**Proteome of human ESC-derived craniofacial cartilage organoids alongside NCI-H526 and NCI-H69 small cell lung cancer cells (rows 1–254 of 1527)**

Human embryonic stem cells (WA09) were turned into neural crest stem cells, which were then differentiated into self-organizing cartilage organoids resembling craniofacial elastic cartilage. Two small cell lung cancer lines, NCI-H526 and NCI-H69, were measured in the same isobaric-tag total proteome experiment. The profile sets the organoids against these two unrelated tumour lines.

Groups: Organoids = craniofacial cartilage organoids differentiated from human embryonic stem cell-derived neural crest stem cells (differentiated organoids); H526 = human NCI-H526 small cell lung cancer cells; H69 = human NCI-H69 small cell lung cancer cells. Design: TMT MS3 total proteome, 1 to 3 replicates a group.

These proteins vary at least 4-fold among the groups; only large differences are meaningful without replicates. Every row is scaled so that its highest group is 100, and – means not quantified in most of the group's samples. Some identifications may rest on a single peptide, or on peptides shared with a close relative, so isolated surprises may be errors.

* POSTN [Organoids = 100, H526 = 1, H69 = 4]
* AVIL [Organoids = <1, H526 = 100, H69 = <1]
* AHNAK [Organoids = 36, H526 = 100, H69 = 4]
* SERPINH1 [Organoids = 100, H526 = 2, H69 = 2]
* TGFBI [Organoids = 100, H526 = 2, H69 = 2]
* LDHA [Organoids = 7, H526 = 71, H69 = 100]
* ALDH1A1 [Organoids = 4, H526 = 100, H69 = 73]
* HSPA1B [Organoids = 16, H526 = 100, H69 = 43]
* FN1 [Organoids = 100, H526 = 1, H69 = 1]
* SCIN [Organoids = 2, H526 = 100, H69 = <1]
* AGR2 [Organoids = <1, H526 = <1, H69 = 100]
* DSP [Organoids = 5, H526 = 91, H69 = 100]
* HTRA1 [Organoids = 100, H526 = 1, H69 = <1]
* FLNC [Organoids = 100, H526 = 4, H69 = 6]
* MAP1B [Organoids = 28, H526 = 8, H69 = 100]
* ACADSB [Organoids = 10, H526 = 100, H69 = 2]
* SPTBN1 [Organoids = 36, H526 = 100, H69 = 23]
* PLS3 [Organoids = 100, H526 = 21, H69 = 38]
* ANXA6 [Organoids = 100, H526 = 8, H69 = 2]
* HDGF [Organoids = 4, H526 = 100, H69 = 23]
* P4HA1 [Organoids = 100, H526 = 18, H69 = 21]
* GPI [Organoids = 22, H526 = 100, H69 = 72]
* HSPA4L [Organoids = 6, H526 = 100, H69 = 12]
* VIL1 [Organoids = 1, H526 = 100, H69 = 2]
* HMGB1 [Organoids = 9, H526 = 100, H69 = 34]
* CALB1 [Organoids = 2, H526 = <1, H69 = 100]
* SFN [Organoids = 6, H526 = 7, H69 = 100]
* CANX [Organoids = 100, H526 = 21, H69 = 44]
* RRM1 [Organoids = 13, H526 = 52, H69 = 100]
* NCL [Organoids = 13, H526 = 100, H69 = 44]
* PARP1 [Organoids = 23, H526 = 45, H69 = 100]
* TALDO1 [Organoids = 14, H526 = 100, H69 = 53]
* ANXA2 [Organoids = 100, H526 = 5, H69 = 71]
* DST [Organoids = 23, H526 = 6, H69 = 100]
* ALDH1L2 [Organoids = 100, H526 = 5, H69 = 2]
* MYO1B [Organoids = 51, H526 = 100, H69 = 5]
* KRT8 [Organoids = 15, H526 = 100, H69 = 89]
* GSN [Organoids = 100, H526 = 12, H69 = 9]
* HNRNPAB [Organoids = 9, H526 = 51, H69 = 100]
* PITRM1 [Organoids = 28, H526 = 100, H69 = 15]
* CRYM [Organoids = 6, H526 = 100, H69 = <1]
* IRAG2 [Organoids = 2, H526 = 100, H69 = 2]
* PLCG2 [Organoids = 2, H526 = 100, H69 = 3]
* ALDOA [Organoids = 19, H526 = 56, H69 = 100]
* KRT19 [Organoids = 3, H526 = 32, H69 = 100]
* TNC [Organoids = 100, H526 = <1, H69 = 3]
* CGN [Organoids = 2, H526 = 100, H69 = 4]
* CLU [Organoids = 100, H526 = 2, H69 = <1]
* HSD17B13 [Organoids = 2, H526 = 3, H69 = 100]
* MELTF [Organoids = 2, H526 = 100, H69 = 3]
* KRT18 [Organoids = 3, H526 = 100, H69 = 23]
* ACAT1 [Organoids = 27, H526 = 100, H69 = 23]
* HADHA [Organoids = 100, H526 = 48, H69 = 14]
* IGF2R [Organoids = 100, H526 = 18, H69 = 41]
* PHPT1 [Organoids = 100, H526 = 15, H69 = 19]
* LRP1 [Organoids = 100, H526 = 4, H69 = 4]
* HK1 [Organoids = 100, H526 = 33, H69 = 23]
* PLOD1 [Organoids = 100, H526 = 8, H69 = 13]
* ETFA [Organoids = 65, H526 = 100, H69 = 4]
* DPYSL2 [Organoids = 100, H526 = 15, H69 = 25]
* IPO8 [Organoids = 7, H526 = 6, H69 = 100]
* GFAP [Organoids = 100, H526 = <1, H69 = <1]
* NAPG [Organoids = 32, H526 = 21, H69 = 100]
* INS [Organoids = 100, H526 = 3, H69 = 2]
* SLC27A2 [Organoids = 3, H526 = 100, H69 = 19]
* PSIP1 [Organoids = 13, H526 = 68, H69 = 100]
* SORD [Organoids = 11, H526 = 100, H69 = 44]
* MCM6 [Organoids = 19, H526 = 100, H69 = 68]
* GSTM3 [Organoids = 57, H526 = 100, H69 = 5]
* ACO1 [Organoids = 18, H526 = 100, H69 = 6]
* SMC1A [Organoids = 25, H526 = 100, H69 = 87]
* HNRNPA1 [Organoids = 22, H526 = 73, H69 = 100]
* SCGN [Organoids = 1, H526 = 2, H69 = 100]
* ALDH6A1 [Organoids = 100, H526 = 49, H69 = 24]
* DIAPH1 [Organoids = 23, H526 = 79, H69 = 100]
* PPAT [Organoids = 16, H526 = 100, H69 = 76]
* UGDH [Organoids = 100, H526 = 75, H69 = 9]
* TAGLN2 [Organoids = 10, H526 = 100, H69 = 87]
* PSAP [Organoids = 100, H526 = 20, H69 = 26]
* ITGB1 [Organoids = 100, H526 = 23, H69 = 20]
* CRTAP [Organoids = 100, H526 = 3, H69 = 6]
* CKAP4 [Organoids = 100, H526 = 11, H69 = 20]
* MCM7 [Organoids = 23, H526 = 100, H69 = 72]
* APOD [Organoids = 100, H526 = <1, H69 = <1]
* PNP [Organoids = 5, H526 = 34, H69 = 100]
* AGR3 [Organoids = <1, H526 = 1, H69 = 100]
* ALDH2 [Organoids = 60, H526 = 100, H69 = 2]
* MCM2 [Organoids = 17, H526 = 100, H69 = 57]
* NOLC1 [Organoids = 7, H526 = 100, H69 = 88]
* LGALS1 [Organoids = 100, H526 = 1, H69 = 1]
* LRBA [Organoids = 11, H526 = 100, H69 = 35]
* PHIP [Organoids = 20, H526 = 39, H69 = 100]
* HADHB [Organoids = 100, H526 = 56, H69 = 14]
* EPB41L2 [Organoids = 100, H526 = 5, H69 = 5]
* CD44 [Organoids = 100, H526 = 3, H69 = 18]
* BASP1 [Organoids = 100, H526 = 39, H69 = 23]
* CMBL [Organoids = 28, H526 = 5, H69 = 100]
* TXNRD1 [Organoids = 20, H526 = 78, H69 = 100]
* GM2A [Organoids = 100, H526 = 18, H69 = 4]
* SCARB2 [Organoids = 100, H526 = 17, H69 = 23]
* EDIL3 [Organoids = 100, H526 = 5, H69 = 19]
* LTA4H [Organoids = 24, H526 = 93, H69 = 100]
* ABAT [Organoids = 100, H526 = 4, H69 = 3]
* RAB3C [Organoids = 54, H526 = 17, H69 = 100]
* PDLIM1 [Organoids = 12, H526 = 40, H69 = 100]
* TOP2A [Organoids = 13, H526 = 55, H69 = 100]
* DCPS [Organoids = 8, H526 = 100, H69 = 25]
* ELAVL4 [Organoids = 17, H526 = 8, H69 = 100]
* COL1A2 [Organoids = 100, H526 = 2, H69 = 3]
* BMX [Organoids = 1, H526 = 100, H69 = <1]
* ANXA5 [Organoids = 100, H526 = 72, H69 = 8]
* TPX2 [Organoids = 6, H526 = 45, H69 = 100]
* TIPRL [Organoids = 19, H526 = 100, H69 = 34]
* PTMA [Organoids = 4, H526 = 100, H69 = 56]
* ANXA1 [Organoids = 96, H526 = 100, H69 = 12]
* TIMP1 [Organoids = 100, H526 = 1, H69 = 2]
* SNCA [Organoids = 12, H526 = 34, H69 = 100]
* CHORDC1 [Organoids = 22, H526 = 65, H69 = 100]
* MT1G [Organoids = 5, H526 = 100, H69 = 27]
* RBM47 [Organoids = 2, H526 = 100, H69 = 3]
* SH3GLB2 [Organoids = 24, H526 = 30, H69 = 100]
* HEXB [Organoids = 93, H526 = 15, H69 = 100]
* SYNM [Organoids = 100, H526 = 3, H69 = 2]
* FUBP1 [Organoids = 10, H526 = 100, H69 = 54]
* LMNA [Organoids = 100, H526 = 22, H69 = 17]
* PAICS [Organoids = 23, H526 = 100, H69 = 95]
* LMAN2 [Organoids = 100, H526 = 22, H69 = 47]
* AACS [Organoids = 19, H526 = 100, H69 = 37]
* NUP50 [Organoids = 10, H526 = 61, H69 = 100]
* ASPH [Organoids = 100, H526 = 11, H69 = 18]
* CYCS [Organoids = 11, H526 = 100, H69 = 72]
* STAT3 [Organoids = 100, H526 = 23, H69 = 81]
* EPB41L3 [Organoids = 66, H526 = 13, H69 = 100]
* PTMS [Organoids = 8, H526 = 70, H69 = 100]
* TPR [Organoids = 22, H526 = 100, H69 = 89]
* ITGAV [Organoids = 100, H526 = 15, H69 = 11]
* EPHX1 [Organoids = 100, H526 = 9, H69 = 21]
* NME2 [Organoids = 25, H526 = 100, H69 = 95]
* TNFAIP6 [Organoids = 100, H526 = <1, H69 = <1]
* OCIAD2 [Organoids = 4, H526 = 34, H69 = 100]
* NCAM2 [Organoids = 30, H526 = 2, H69 = 100]
* CTTN [Organoids = 23, H526 = 100, H69 = 49]
* IGF2BP1 [Organoids = 100, H526 = 1, H69 = 1]
* CXCL12 [Organoids = 100, H526 = <1, H69 = <1]
* FERMT2 [Organoids = 100, H526 = 7, H69 = 9]
* IKBIP [Organoids = 100, H526 = 4, H69 = 4]
* ACYP1 [Organoids = 5, H526 = 100, H69 = 57]
* COL6A1 [Organoids = 100, H526 = 3, H69 = 3]
* NASP [Organoids = 17, H526 = 100, H69 = 40]
* GGCT [Organoids = 17, H526 = 82, H69 = 100]
* MACROH2A2 [Organoids = 100, H526 = 39, H69 = 11]
* PLBD2 [Organoids = 100, H526 = 18, H69 = 11]
* CD2AP [Organoids = 6, H526 = 75, H69 = 100]
* FEN1 [Organoids = 23, H526 = 59, H69 = 100]
* OLFML3 [Organoids = 100, H526 = 2, H69 = 2]
* MT1F [Organoids = 4, H526 = 100, H69 = 8]
* CPLX2 [Organoids = 3, H526 = 21, H69 = 100]
* DCX [Organoids = 100, H526 = <1, H69 = 38]
* DPYSL4 [Organoids = 100, H526 = 29, H69 = 5]
* FKBP10 [Organoids = 100, H526 = 5, H69 = 14]
* PRKAR1A [Organoids = 53, H526 = 24, H69 = 100]
* TIMP3 [Organoids = 100, H526 = 5, H69 = 5]
* MCM3 [Organoids = 16, H526 = 93, H69 = 100]
* AGRN [Organoids = 100, H526 = 11, H69 = 3]
* FKBP3 [Organoids = 23, H526 = 100, H69 = 93]
* GBA1 [Organoids = 100, H526 = 24, H69 = 12]
* SAFB2 [Organoids = 14, H526 = 77, H69 = 100]
* GLG1 [Organoids = 100, H526 = 15, H69 = 9]
* MYH14 [Organoids = 18, H526 = 100, H69 = 9]
* RBMXL1 [Organoids = 21, H526 = 100, H69 = 84]
* DNMT1 [Organoids = 18, H526 = 57, H69 = 100]
* PCYOX1 [Organoids = 100, H526 = 19, H69 = 10]
* CENPF [Organoids = 13, H526 = 15, H69 = 100]
* RNASEH2B [Organoids = 13, H526 = 100, H69 = 83]
* VBP1 [Organoids = 18, H526 = 100, H69 = 51]
* VIM [Organoids = 100, H526 = 2, H69 = 2]
* EIF4B [Organoids = 15, H526 = 80, H69 = 100]
* ETFB [Organoids = 92, H526 = 100, H69 = 3]
* SYT1 [Organoids = 53, H526 = 6, H69 = 100]
* EPCAM [Organoids = 2, H526 = 100, H69 = 88]
* MAP7 [Organoids = 7, H526 = 41, H69 = 100]
* SULF2 [Organoids = 100, H526 = 2, H69 = 5]
* GPRIN1 [Organoids = 12, H526 = 26, H69 = 100]
* P3H4 [Organoids = 100, H526 = 8, H69 = 16]
* SPTBN2 [Organoids = 27, H526 = 25, H69 = 100]
* ATL3 [Organoids = 100, H526 = 64, H69 = 8]
* ECHS1 [Organoids = 100, H526 = 23, H69 = 17]
* TPD52L1 [Organoids = 4, H526 = 2, H69 = 100]
* LRRC17 [Organoids = 100, H526 = 2, H69 = 2]
* ADNP [Organoids = 19, H526 = 100, H69 = 30]
* HS3ST3A1 [Organoids = 100, H526 = 2, H69 = 2]
* MKI67 [Organoids = 8, H526 = 55, H69 = 100]
* NAV1 [Organoids = 15, H526 = 13, H69 = 100]
* PRRC2C [Organoids = 22, H526 = 100, H69 = 97]
* ACTG1 [Organoids = 100, H526 = 25, H69 = 34]
* COL14A1 [Organoids = 100, H526 = 12, H69 = 2]
* RHOC [Organoids = 100, H526 = 22, H69 = 16]
* MYOF [Organoids = 100, H526 = 2, H69 = 4]
* GPM6A [Organoids = 100, H526 = 2, H69 = 9]
* CAPRIN1 [Organoids = 20, H526 = 86, H69 = 100]
* LTBP1 [Organoids = 100, H526 = 1, H69 = 3]
* RCC2 [Organoids = 22, H526 = 100, H69 = 76]
* LAMA4 [Organoids = 100, H526 = <1, H69 = <1]
* KPNA2 [Organoids = 18, H526 = 21, H69 = 100]
* AEBP1 [Organoids = 100, H526 = 4, H69 = 6]
* CLGN [Organoids = 20, H526 = 100, H69 = 76]
* GCLC [Organoids = 15, H526 = 100, H69 = 64]
* HEXA [Organoids = 100, H526 = 16, H69 = 10]
* APOE [Organoids = 100, H526 = 4, H69 = 2]
* SRPK1 [Organoids = 10, H526 = 43, H69 = 100]
* AKR1C3 [Organoids = 3, H526 = 100, H69 = 8]
* SMARCC1 [Organoids = 18, H526 = 100, H69 = 61]
* CYRIB [Organoids = 21, H526 = 100, H69 = 41]
* ANP32A [Organoids = 9, H526 = 100, H69 = 38]
* MRC2 [Organoids = 100, H526 = 2, H69 = 2]
* PBK [Organoids = 22, H526 = 35, H69 = 100]
* HMGN2 [Organoids = 14, H526 = 89, H69 = 100]
* NLRP2 [Organoids = 22, H526 = 2, H69 = 100]
* INPPL1 [Organoids = 30, H526 = 22, H69 = 100]
* FKBP5 [Organoids = 36, H526 = 100, H69 = 4]
* IFI16 [Organoids = 100, H526 = 2, H69 = 2]
* GLUD1 [Organoids = 100, H526 = 16, H69 = 21]
* COL5A1 [Organoids = 100, H526 = 3, H69 = 3]
* NEFL [Organoids = 100, H526 = 5, H69 = 4]
* ERLIN1 [Organoids = 100, H526 = 37, H69 = 16]
* PLCB4 [Organoids = 6, H526 = 26, H69 = 100]
* TPPP3 [Organoids = 15, H526 = 21, H69 = 100]
* GNS [Organoids = 100, H526 = 24, H69 = 10]
* HMGB3 [Organoids = 8, H526 = 83, H69 = 100]
* TBCA [Organoids = 20, H526 = 83, H69 = 100]
* FLOT1 [Organoids = 100, H526 = 86, H69 = 23]
* PLEC [Organoids = 100, H526 = 43, H69 = 18]
* CRYAB [Organoids = 100, H526 = 1, H69 = 1]
* TMEM109 [Organoids = 100, H526 = 18, H69 = 20]
* RAB3A [Organoids = 37, H526 = 16, H69 = 100]
* CTSD [Organoids = 100, H526 = 28, H69 = 16]
* NUSAP1 [Organoids = 2, H526 = 29, H69 = 100]
* AASS [Organoids = 100, H526 = 17, H69 = 29]
* THYN1 [Organoids = 14, H526 = 100, H69 = 25]
* PDIA5 [Organoids = 100, H526 = 15, H69 = 13]
* AKR1B1 [Organoids = 20, H526 = 100, H69 = 26]
* RAB18 [Organoids = 100, H526 = 29, H69 = 25]
* PDAP1 [Organoids = 21, H526 = 100, H69 = 79]
* HMBS [Organoids = 11, H526 = 100, H69 = 35]
* CPT1A [Organoids = 33, H526 = 100, H69 = 2]
* TRIM29 [Organoids = 1, H526 = 100, H69 = 4]
* RBM10 [Organoids = 19, H526 = 100, H69 = 99]
* MYO9B [Organoids = 100, H526 = 22, H69 = 43]
* JUP [Organoids = 22, H526 = 100, H69 = 25]
* DDX12P [Organoids = 4, H526 = 11, H69 = 100]
* AK2 [Organoids = 11, H526 = 100, H69 = 41]
* ATP2A3 [Organoids = 2, H526 = 74, H69 = 100]
* API5 [Organoids = 16, H526 = 100, H69 = 67]
* NEFM [Organoids = 100, H526 = 5, H69 = 4]

Proteins highest in the organoids are largely extracellular matrix and collagen-processing factors, including periostin, fibronectin, TGFBI, HTRA1, the collagen chaperone Serpin H1 and prolyl hydroxylase P4HA1, which fits a matrix-secreting cartilage tissue. NCI-H526 stands out for advillin, villin-1 and scinderin, actin-bundling proteins typical of the tuft-cell-like subtype of small cell lung cancer this line is usually assigned to, while NCI-H69 is marked by calbindin and AGR2. The cancer lines and the organoids differ in origin, tissue type and culture, so the profile contrasts very different materials rather than a single variable.